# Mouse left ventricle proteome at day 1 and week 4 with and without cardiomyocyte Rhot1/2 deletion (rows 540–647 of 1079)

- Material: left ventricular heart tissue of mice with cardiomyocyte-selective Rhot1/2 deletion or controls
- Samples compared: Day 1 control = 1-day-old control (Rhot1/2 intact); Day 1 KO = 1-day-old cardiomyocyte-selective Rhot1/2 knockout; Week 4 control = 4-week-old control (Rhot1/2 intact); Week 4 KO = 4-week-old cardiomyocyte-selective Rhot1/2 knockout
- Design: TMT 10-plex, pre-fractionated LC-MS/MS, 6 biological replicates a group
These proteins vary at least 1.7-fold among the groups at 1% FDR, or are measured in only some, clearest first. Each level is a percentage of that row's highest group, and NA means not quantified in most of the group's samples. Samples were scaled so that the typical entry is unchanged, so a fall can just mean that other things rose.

| gene name | Day 1 control | Day 1 KO | Week 4 control | Week 4 KO |
| --- | --- | --- | --- | --- |
| Rplp2 | 99 | 100 | 51 | 52 |
| Dnaja4 | 48 | 50 | 98 | 100 |
| Bzw1 | 98 | 100 | 49 | 51 |
| Mtch2 | 52 | 51 | 100 | 96 |
| Rcn3 | 98 | 100 | 38 | 46 |
| Lta4h | 100 | 98 | 46 | 49 |
| Pam16 | 46 | 54 | 79 | 100 |
| Gcsh | 47 | 47 | 95 | 100 |
| Slc25a12 | 49 | 50 | 100 | 94 |
| Lsm7 | 100 | 99 | 47 | 49 |
| Abcb7 | 51 | 52 | 89 | 100 |
| Lpl | 36 | 40 | 100 | 79 |
| Pgrmc2 | 83 | 100 | 42 | 54 |
| Isoc2a | 46 | 46 | 100 | 96 |
| Cand1 | 96 | 100 | 53 | 53 |
| E9QMW4 | 47 | 47 | 100 | 99 |
| Bdh1 | 28 | 32 | 59 | 100 |
| Pak1 | 49 | 45 | 100 | 88 |
| Cryab | 47 | 48 | 100 | 94 |
| Sarnp | 100 | 95 | 50 | 52 |
| Pin1 | 90 | 100 | 41 | 32 |
| Tpr | 100 | 98 | 50 | 53 |
| Mrrf | 46 | 47 | 100 | 96 |
| Sf1 | 100 | 97 | 46 | 47 |
| Mia2 | 23 | 26 | 31 | 100 |
| Hmgcl | 54 | 53 | 100 | 95 |
| Bag1 | 100 | 96 | 45 | 45 |
| Ywhah | 100 | 93 | 50 | 50 |
| Mif | 99 | 100 | 43 | 49 |
| Bckdhb | 49 | 49 | 100 | 98 |
| Hsd17b10 | 53 | 51 | 100 | 100 |
| Pzp | 36 | 38 | 100 | 72 |
| Rtn4ip1 | 45 | 43 | 100 | 95 |
| C3 | 39 | 39 | 100 | 86 |
| Ogfr | 100 | 99 | 52 | 52 |
| Smc3 | 100 | 89 | 43 | 44 |
| Mrps7 | 49 | 50 | 63 | 100 |
| Mmut | 52 | 52 | 100 | 86 |
| Efhd2 | 98 | 100 | 50 | 66 |
| Txlna | 100 | 84 | 38 | 45 |
| Septin7 | 95 | 100 | 51 | 54 |
| Nit2 | 52 | 52 | 100 | 90 |
| Mtfr1l | 72 | 50 | 100 | 47 |
| Spc24 | 100 | 97 | 17 | 38 |
| Col15a1 | 45 | 51 | 100 | 100 |
| Txndc12 | 96 | 100 | 41 | 47 |
| Lyrm7 | 47 | 49 | 97 | 100 |
| Rps12 | 93 | 100 | 53 | 52 |
| Sfpq | 100 | 95 | 43 | 41 |
| Bcas2 | 100 | 100 | 38 | 39 |
| Acadsb | 49 | 49 | 100 | 94 |
| Mtif2 | 37 | 42 | 76 | 100 |
| Ywhab | 96 | 100 | 53 | 52 |
| Jpt1 | 100 | 97 | 45 | 57 |
| Phb1 | 53 | 53 | 94 | 100 |
| Srsf7 | 96 | 100 | 48 | 47 |
| Clta | 97 | 100 | 48 | 51 |
| Trir | 100 | 96 | 44 | 45 |
| Lrrfip1 | 100 | 98 | 49 | 49 |
| Slc4a3/Slc4a2 | 38 | 34 | 100 | 98 |
| Pabpc1 | 99 | 100 | 51 | 53 |
| S100a11 | 100 | 99 | 41 | 42 |
| Thbs4 | 98 | 100 | 29 | 28 |
| Pxdn | 100 | 100 | 53 | 47 |
| Ubqln1 | 100 | 98 | 46 | 47 |
| Cpsf6 | 100 | 94 | 50 | 49 |
| Cox7a2 | 61 | 49 | 100 | 82 |
| Dbt | 53 | 54 | 100 | 94 |
| Nfs1 | 56 | 55 | 95 | 100 |
| Fkbp10 | 100 | 100 | 48 | 43 |
| Pdia6 | 94 | 100 | 52 | 49 |
| Cct5 | 100 | 100 | 55 | 56 |
| Tango6 | 37 | 37 | 100 | 100 |
| Cisd2 | 50 | 52 | 100 | 97 |
| Atpaf1 | 49 | 51 | 86 | 100 |
| U2surp | 94 | 100 | 52 | 50 |
| Glrx5 | 54 | 55 | 87 | 100 |
| Bpnt2 | 41 | 47 | 100 | 93 |
| Ipo7 | 95 | 100 | 54 | 54 |
| Cox7a2l | 45 | 46 | 73 | 100 |
| Ntmt1 | 97 | 100 | 44 | 46 |
| Coa5 | 52 | 44 | 94 | 100 |
| Ptges2 | 49 | 51 | 100 | 99 |
| Pdcd5 | 100 | 93 | 54 | 58 |
| Cox8b | 41 | 38 | 100 | 85 |
| Pln | 35 | 32 | 93 | 100 |
| Cap2 | 100 | 99 | 56 | 55 |
| Rbm17 | 98 | 100 | 44 | 48 |
| Mrps12 | 49 | 54 | 76 | 100 |
| Hdac2 | 100 | 98 | 51 | 53 |
| Plin2 | 43 | 43 | 100 | 86 |
| Snrpb/Snrpn | 100 | 99 | 50 | 51 |
| Ctnnd1 | 100 | 92 | 44 | 48 |
| Mob4 | 100 | 97 | 57 | 55 |
| Nup62 | 98 | 100 | 47 | 46 |
| Eps15 | 43 | 45 | 100 | 88 |
| Sfr1 | 100 | 89 | 40 | 56 |
| Gsta4 | 51 | 50 | 93 | 100 |
| Srrt | 100 | 95 | 50 | 49 |
| Prpf6 | 100 | 96 | 42 | 43 |
| Supv3l1 | 97 | 100 | 46 | 52 |
| Dynll1 | 99 | 100 | 34 | 33 |
| Mta2 | 100 | 99 | 49 | 51 |
| Tomm5 | 46 | 44 | 100 | 98 |
| Ncbp2 | 100 | 91 | 43 | 41 |
| Fgf1 | 46 | 46 | 100 | 98 |
| Psme3ip1 | 20 | 21 | 100 | 80 |
| Dhx15 | 100 | 99 | 53 | 56 |